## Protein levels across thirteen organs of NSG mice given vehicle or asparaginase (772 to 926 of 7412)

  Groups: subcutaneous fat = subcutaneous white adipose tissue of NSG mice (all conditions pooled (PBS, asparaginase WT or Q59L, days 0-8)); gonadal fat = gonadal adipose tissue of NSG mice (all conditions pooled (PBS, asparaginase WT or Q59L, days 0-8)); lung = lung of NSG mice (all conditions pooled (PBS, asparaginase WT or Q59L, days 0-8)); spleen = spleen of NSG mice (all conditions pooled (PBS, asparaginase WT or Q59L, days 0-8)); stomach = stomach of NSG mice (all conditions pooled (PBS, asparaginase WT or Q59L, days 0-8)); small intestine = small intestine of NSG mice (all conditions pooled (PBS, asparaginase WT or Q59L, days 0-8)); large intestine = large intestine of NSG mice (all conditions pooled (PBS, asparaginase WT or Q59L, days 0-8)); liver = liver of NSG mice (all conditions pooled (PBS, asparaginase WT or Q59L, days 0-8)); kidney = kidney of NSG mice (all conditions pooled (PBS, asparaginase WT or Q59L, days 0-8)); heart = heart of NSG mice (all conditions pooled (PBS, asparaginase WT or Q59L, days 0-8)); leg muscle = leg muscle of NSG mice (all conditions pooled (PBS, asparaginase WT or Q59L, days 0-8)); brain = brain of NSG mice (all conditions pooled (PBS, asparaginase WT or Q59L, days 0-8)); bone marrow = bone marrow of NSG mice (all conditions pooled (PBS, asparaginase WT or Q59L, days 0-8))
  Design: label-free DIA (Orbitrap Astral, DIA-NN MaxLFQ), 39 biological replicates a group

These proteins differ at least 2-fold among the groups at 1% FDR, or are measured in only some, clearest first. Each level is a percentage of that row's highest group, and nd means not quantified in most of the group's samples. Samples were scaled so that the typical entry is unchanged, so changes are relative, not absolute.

gene,description,subcutaneous fat,gonadal fat,lung,spleen,stomach,small intestine,large intestine,liver,kidney,heart,leg muscle,brain,bone marrow
Dmtn,Dematin,22,19,18,28,5,4,6,12,78,31,10,100,19
Myo19,Unconventional myosin-XIX,4,4,5,nd,15,nd,6,nd,8,100,nd,nd,nd
Gys1,"Glycogen [starch] synthase, muscle",13,17,5,5,6,4,4,11,5,17,100,6,22
Ndufb7,NADH dehydrogenase [ubiquinone] 1 beta subcomplex subunit 7,12,11,4,6,18,4,11,5,15,100,22,22,6
Dhrs4,Dehydrogenase/reductase SDR family member 4,27,39,6,4,9,8,9,38,55,100,25,9,6
Rufy3,Protein RUFY3,7,5,4,7,9,6,7,10,21,5,nd,100,6
Acsf2,"Medium-chain acyl-CoA ligase ACSF2, mitochondrial",20,14,21,20,19,13,62,100,8,11,4,17,7
Synj1,Synaptojanin-1,6,5,8,9,4,6,4,5,4,5,5,100,8
Gstm3,Glutathione S-transferase Mu 3,nd,nd,4,nd,6,10,22,100,nd,nd,nd,nd,nd
Khk,Ketohexokinase,nd,nd,nd,nd,nd,17,nd,60,100,5,12,nd,4
Ndufb4,NADH dehydrogenase [ubiquinone] 1 beta subcomplex subunit 4,12,13,4,7,17,9,14,14,20,100,27,33,6
Rdh12,Retinol dehydrogenase 12,nd,nd,nd,6,100,nd,nd,nd,nd,nd,nd,4,32
Cybb,NADPH oxidase 2,12,11,25,44,4,nd,5,6,nd,nd,nd,nd,100
Eln,Elastin,14,17,80,5,100,7,17,nd,nd,14,nd,4,nd
Abhd14b,Putative protein-lysine deacylase ABHD14B,16,20,19,8,19,nd,22,100,63,10,8,6,4
Clec10a,C-type lectin domain family 10 member A,100,18,4,nd,7,nd,6,nd,nd,nd,16,nd,nd
Slc25a15,Mitochondrial ornithine transporter 1,4,5,5,4,10,38,13,100,79,10,nd,11,nd
Pccb,"Propionyl-CoA carboxylase beta chain, mitochondrial",44,43,15,5,38,9,17,31,52,100,33,15,4
Slc7a5,Large neutral amino acids transporter small subunit 1,11,11,15,61,27,11,15,nd,4,nd,nd,100,44
Fhl2,Four and a half LIM domains protein 2,nd,nd,nd,4,nd,nd,nd,nd,nd,100,nd,nd,nd
Pebp1,Phosphatidylethanolamine-binding protein 1,23,22,14,4,17,6,20,30,45,99,100,64,6
Atp6v1c1,V-type proton ATPase subunit C 1,8,8,13,12,10,4,8,5,46,5,5,100,17
Nid2,Nidogen-2,67,100,33,5,18,15,13,7,27,27,17,6,4
Akr1c19,"Aldo-keto reductase family 1, member C19",5,8,5,6,23,39,69,100,21,6,nd,nd,4
Fscn1,Fascin,29,27,10,14,7,nd,8,5,4,18,10,100,13
Rtn4,Reticulon-4,28,22,23,24,24,9,19,4,7,20,33,100,17
Cacna2d1,Voltage-dependent calcium channel subunit alpha-2/delta-1,6,6,12,6,17,6,14,nd,5,21,100,46,4
Pakap,PALM2-AKAP2 fusion protein,21,24,100,10,13,8,13,10,45,32,13,9,4
Ank2,Ankyrin-2,6,6,4,6,8,7,11,28,6,25,11,100,10
Hoga1,"4-hydroxy-2-oxoglutarate aldolase, mitochondrial",nd,4,nd,nd,nd,nd,nd,100,45,nd,nd,nd,nd
Fetub,Fetuin-B,100,53,26,6,12,9,10,24,31,42,39,4,11
Xylb,Xylulose kinase,nd,nd,nd,nd,6,nd,6,51,100,nd,nd,4,nd
Col14a1,Collagen alpha-1(XIV) chain,100,73,14,91,31,14,14,17,54,10,22,4,6
Gapdh,Glyceraldehyde-3-phosphate dehydrogenase,6,7,4,7,8,5,8,6,12,27,100,17,13
Jsrp1,Junctional sarcoplasmic reticulum protein 1,nd,nd,nd,nd,nd,nd,nd,nd,nd,nd,100,nd,4
Apoa2,Apolipoprotein A-II,92,52,38,8,10,8,4,100,58,75,19,6,21
Rogdi,Protein rogdi homolog,5,6,7,7,7,nd,4,nd,11,nd,nd,100,7
Kif5c,Kinesin heavy chain isoform 5C,nd,nd,nd,nd,5,nd,4,nd,nd,nd,nd,100,nd
Tmem65,Transmembrane protein 65,16,14,19,16,10,8,8,4,10,71,17,100,13
Txn2,"Thioredoxin, mitochondrial",15,16,4,7,11,7,16,61,55,100,37,24,8
Pip5k1c,Phosphatidylinositol 4-phosphate 5-kinase type-1 gamma,10,6,10,14,10,nd,7,4,7,nd,nd,100,10
Cs,"Citrate synthase, mitochondrial",12,13,4,5,13,8,8,5,6,100,31,15,6
Kif4,Chromosome-associated kinesin KIF4,10,9,4,17,14,7,12,10,31,100,43,19,23
Anxa3,Annexin A3,45,28,100,18,30,8,30,6,8,21,16,4,59
Epx,Eosinophil peroxidase,nd,nd,4,11,6,11,4,nd,nd,nd,nd,nd,100
Lama3,Laminin subunit alpha-3,4,6,100,nd,8,nd,6,nd,6,9,nd,11,17
Mecp2,Methyl-CpG-binding protein 2,47,43,94,12,39,40,39,19,40,50,33,100,4
Orm1,Alpha-1-acid glycoprotein 1,100,61,35,9,8,7,12,21,33,46,60,4,32
Ptpn6,Tyrosine-protein phosphatase non-receptor type 6,16,9,30,89,16,14,11,15,14,4,nd,4,100
Serpinb6b,NK13,6,15,96,66,8,7,6,4,11,100,6,4,8
Clta,Clathrin light chain A,58,44,20,4,20,21,27,32,74,24,22,100,6
Pkhd1l1,Fibrocystin-L,nd,9,4,11,nd,100,7,nd,nd,nd,nd,nd,9
Pacsin3,Protein kinase C and casein kinase II substrate protein 3,8,10,10,4,15,nd,5,25,13,62,100,9,5
Gsto1,Glutathione S-transferase omega-1,17,20,20,16,100,25,46,19,4,91,16,8,15
Myof,Myoferlin,26,24,100,14,30,13,17,5,8,7,9,4,10
Pls1,Plastin-1,nd,nd,8,8,19,100,32,4,42,nd,nd,7,7
Smpx,Small muscular protein,nd,nd,nd,nd,nd,nd,4,nd,nd,59,100,nd,nd
Gsta3,Glutathione S-transferase A3,14,35,27,9,27,5,5,100,9,5,4,nd,nd
Pcp4,Calmodulin regulator protein PCP4,nd,nd,nd,nd,5,4,7,nd,nd,nd,nd,100,nd
Ndufs2,"NADH dehydrogenase [ubiquinone] iron-sulfur protein 2, mitochondrial",14,14,4,5,18,6,12,8,20,100,29,27,5
Tgfb1i1,Transforming growth factor beta-1-induced transcript 1 protein,35,27,100,45,75,31,88,4,20,25,17,7,10
Vat1l,Synaptic vesicle membrane protein VAT-1 homolog-like,14,6,nd,4,11,5,15,nd,nd,37,nd,100,nd
Mpp2,MAGUK p55 subfamily member 2,9,6,19,8,7,nd,5,nd,4,6,nd,100,8
Apmap,Adipocyte plasma membrane-associated protein,67,100,19,5,10,4,7,9,10,7,8,10,6
Abcd2,ATP-binding cassette sub-family D member 2,88,100,5,nd,nd,nd,nd,nd,nd,nd,nd,6,7
Rpl27a,Large ribosomal subunit protein uL15,39,41,39,82,72,5,75,54,42,47,23,45,100
Prdx2,Peroxiredoxin-2,48,53,53,48,29,5,23,41,50,100,45,42,54
Trarg1,Trafficking regulator of GLUT4 1,84,100,5,nd,nd,nd,nd,nd,nd,nd,nd,nd,nd
Hebp1,Heme-binding protein 1,48,66,14,26,8,8,5,100,16,18,10,26,25
Mbl2,Mannose-binding protein C,20,16,15,14,8,nd,nd,100,21,25,21,5,15
Hadh,"Hydroxyacyl-coenzyme A dehydrogenase, mitochondrial",37,42,14,5,31,30,31,33,79,100,52,6,5
Mup3,Major urinary protein 3,10,8,5,nd,5,nd,nd,100,21,6,10,nd,nd
Cox7a2l,"Cytochrome c oxidase subunit 7A2-like, mitochondrial",9,10,8,8,27,nd,13,15,14,100,19,48,5
Mbp,Myelin basic protein,14,9,5,nd,10,nd,18,nd,nd,nd,5,100,nd
Sptb,"Spectrin beta chain, erythrocytic",25,24,78,99,7,9,5,13,26,48,32,39,100
Amdhd1,Probable imidazolonepropionase,5,nd,nd,nd,nd,nd,nd,100,nd,nd,nd,nd,nd
Msn,Moesin,25,27,100,21,16,9,16,5,33,31,11,5,22
Ifit3,Interferon-induced protein with tetratricopeptide repeats 3,13,9,25,14,6,100,16,9,9,8,nd,5,5
Cox6c,Cytochrome c oxidase subunit 6C,13,13,7,5,29,7,19,7,31,100,41,31,5
Tmem43,Transmembrane protein 43,82,100,44,20,24,9,16,5,5,5,10,8,18
Fh,"Fumarate hydratase, mitochondrial",12,12,5,5,17,9,12,17,22,100,43,15,5
Dao,D-amino-acid oxidase,nd,nd,nd,nd,nd,nd,nd,nd,100,nd,nd,5,nd
Dlat,"Dihydrolipoyllysine-residue acetyltransferase component of pyruvate dehydrogenase complex, mitochondrial",19,18,7,5,12,8,9,12,21,100,65,36,5
Niban2,Protein Niban 2,13,14,100,15,27,12,23,5,8,5,7,8,11
Shmt1,"Serine hydroxymethyltransferase, cytosolic",7,8,6,9,18,35,46,100,64,10,21,5,14
Ybx3,Y-box-binding protein 3,12,12,9,15,13,28,19,12,11,19,100,5,17
Acsbg1,Long-chain-fatty-acid--CoA ligase ACSBG1,5,7,nd,nd,7,nd,7,nd,nd,nd,nd,100,nd
Fen1,Flap endonuclease 1,5,6,9,72,11,13,13,5,nd,nd,nd,6,100
Slc3a2,Amino acid transporter heavy chain SLC3A2,33,32,22,34,30,40,12,5,44,5,12,100,29
Atp6v1f,V-type proton ATPase subunit F,19,17,15,5,9,6,11,11,100,9,13,92,6
Rala,Ras-related protein Ral-A,21,19,44,12,21,100,14,5,11,12,10,50,8
Dnajc6,Auxilin,nd,5,nd,5,nd,nd,nd,nd,7,nd,nd,100,6
Gnb5,Guanine nucleotide-binding protein subunit beta-5,10,8,5,nd,7,nd,6,nd,nd,8,nd,100,nd
Ifitm3,Interferon-induced transmembrane protein 3,40,24,100,59,21,13,22,13,9,13,nd,5,30
Alcam,CD166 antigen,20,29,88,11,47,30,33,35,13,nd,nd,100,5
Perm1,PGC-1 and ERR-induced regulator in muscle protein 1,nd,nd,nd,nd,5,nd,nd,nd,nd,100,39,nd,nd
Acot2,"Acyl-coenzyme A thioesterase 2, mitochondrial",15,18,13,9,8,5,6,8,29,100,18,7,6
Ugt2b17,UDP-glucuronosyltransferase 2B17,nd,nd,nd,nd,nd,5,5,100,5,nd,nd,nd,nd
Usf2,Upstream stimulatory factor 2,nd,nd,5,nd,5,nd,5,nd,3,nd,nd,100,nd
Esyt1,Extended synaptotagmin-1,79,100,53,25,26,10,22,6,5,6,9,8,24
Dbn1,Drebrin,12,9,6,7,21,6,12,5,15,6,6,100,nd
Gmfg,Glia maturation factor gamma,26,11,26,40,8,11,11,5,5,nd,nd,nd,100
Lsp1,Lymphocyte-specific protein 1,19,24,100,100,9,31,23,13,20,12,15,5,91
Epb41l1,Band 4.1-like protein 1,24,23,8,8,21,9,14,9,24,5,nd,100,9
Rplp2,Large ribosomal subunit protein P2,32,31,18,5,34,55,34,100,53,33,33,15,5
Usp13,Ubiquitin carboxyl-terminal hydrolase 13,nd,nd,nd,nd,nd,100,5,nd,nd,10,13,6,nd
Uqcrq,Cytochrome b-c1 complex subunit 8,9,6,5,8,20,16,16,13,39,100,29,15,8
Pbxip1,Pre-B-cell leukemia transcription factor-interacting protein 1,11,12,19,10,46,23,30,5,7,28,100,13,8
Cox7c,"Cytochrome c oxidase subunit 7C, mitochondrial",17,18,5,5,16,22,12,28,36,100,32,30,5
Smtn,Smoothelin,8,8,9,10,100,17,74,6,6,11,26,nd,5
Mag,Myelin-associated glycoprotein,5,nd,nd,nd,nd,nd,nd,nd,nd,nd,nd,100,nd
Sec14l2,SEC14-like protein 2,nd,5,16,20,nd,27,nd,100,6,17,nd,26,21
Nipsnap1,Protein NipSnap homolog 1,5,8,12,5,10,nd,23,81,100,nd,nd,92,5
Tagln2,Transgelin-2,34,37,100,48,60,34,64,9,43,28,17,5,42
Dnm3,Dynamin-3,8,8,12,17,7,nd,6,7,7,5,nd,100,20
L2hgdh,"L-2-hydroxyglutarate dehydrogenase, mitochondrial",10,11,9,5,33,13,14,44,100,41,28,27,6
Palmd,Palmdelphin,76,100,13,5,14,nd,10,43,7,92,35,16,nd
Cpt2,"Carnitine O-palmitoyltransferase 2, mitochondrial",57,56,7,5,16,17,15,33,34,100,23,5,5
Serpina1d,Alpha-1-antitrypsin 1-4,100,54,30,17,9,nd,8,35,42,60,29,5,31
Cdh5,Cadherin-5,36,31,100,13,8,9,6,9,14,20,10,5,5
Pgk1,Phosphoglycerate kinase 1,6,6,5,5,8,5,9,10,14,26,100,15,13
Slc37a4,"Solute carrier family 37 (Glucose-6-phosphate transporter), member 4",5,6,nd,6,7,nd,10,27,40,nd,100,7,7
Jph2,Junctophilin-2,nd,nd,5,nd,15,nd,10,nd,nd,21,100,nd,nd
Gnaz,Guanine nucleotide-binding protein G(z) subunit alpha,nd,5,7,10,7,nd,7,nd,6,nd,nd,100,9
Nans,N-acetylneuraminate-9-phosphate synthase,8,8,12,14,9,9,100,8,5,7,10,7,16
Tnxb,Tenascin XB,100,25,25,34,41,17,29,14,17,19,49,5,5
Ampd1,AMP deaminase 1,nd,nd,nd,nd,nd,nd,nd,nd,nd,nd,100,nd,2
Atp5pb,"ATP synthase peripheral stalk subunit b, mitochondrial",12,14,6,5,18,9,13,14,24,100,34,30,6
Gdi1,Rab GDP dissociation inhibitor alpha,16,17,15,10,12,5,13,6,10,22,21,100,10
Arhgap45,Rho GTPase-activating protein 45,15,11,29,55,5,nd,5,11,nd,nd,nd,5,100
Apoa4,Apolipoprotein A-IV,100,88,44,5,15,22,10,34,58,60,31,6,11
Pawr,PRKC apoptosis WT1 regulator protein,19,27,42,17,29,48,57,35,100,16,25,7,5
Vwf,von Willebrand factor,17,16,100,57,11,5,8,10,6,19,21,5,45
Hint2,Adenosine 5'-monophosphoramidase HINT2,26,32,13,5,17,15,19,91,98,100,9,9,5
Kyat3,Kynurenine--oxoglutarate transaminase 3,18,19,7,5,59,9,10,24,65,100,17,12,6
Papss2,Bifunctional 3'-phosphoadenosine 5'-phosphosulfate synthase 2,21,16,21,9,72,40,100,47,78,5,nd,6,14
Ptgs1,Prostaglandin G/H synthase 1,29,27,100,76,69,21,56,18,13,11,5,10,44
Ndufc2,NADH dehydrogenase [ubiquinone] 1 subunit C2,13,13,6,5,23,14,18,14,18,100,29,41,5
Nol3,Nucleolar protein 3,26,25,13,nd,9,nd,8,nd,11,67,100,23,5
Vdac2,Non-selective voltage-gated ion channel VDAC2,28,26,19,28,85,5,25,17,18,100,60,83,29
Serpina3k,Serine protease inhibitor A3K,100,65,37,16,16,7,7,33,38,51,23,5,34
Serpina1b,Alpha-1-antitrypsin 1-2,100,59,40,18,11,8,8,37,41,60,28,5,22
Krit1,Krev interaction trapped protein 1,10,11,5,7,8,nd,5,15,23,100,33,11,8
Msrb3,"Methionine-R-sulfoxide reductase B3, mitochondrial",16,15,15,5,25,14,25,8,6,52,100,nd,nd
Coro2b,Coronin-2B,13,9,23,nd,7,nd,6,nd,7,5,nd,100,nd
Jph1,Junctophilin-1,nd,nd,nd,nd,nd,nd,nd,nd,nd,5,100,8,nd
Kng1,Kininogen-1,100,62,39,9,9,8,9,41,39,52,37,5,17
Lama4,Laminin subunit alpha-4,70,100,32,5,25,11,19,9,6,27,12,5,7
Acat3,Acetyl-Coenzyme A acetyltransferase 3,47,52,7,7,6,10,13,100,23,5,6,20,7
Ptgis,Prostacyclin synthase,9,30,100,11,34,12,17,nd,5,11,nd,5,9
Pibf1,Progesterone immunomodulatory binding factor 1,nd,nd,5,100,nd,nd,nd,nd,nd,nd,nd,nd,85
Tubb5,Tubulin beta-5 chain,23,29,65,78,30,6,19,12,8,8,5,100,73
Hibadh,"3-hydroxyisobutyrate dehydrogenase, mitochondrial",35,39,13,6,43,7,16,44,72,100,29,17,5
Fn3k,Fructosamine-3-kinase,5,8,12,20,8,nd,7,14,33,100,81,60,25
Tns1,Tensin-1,27,30,100,18,48,14,47,7,26,24,15,5,5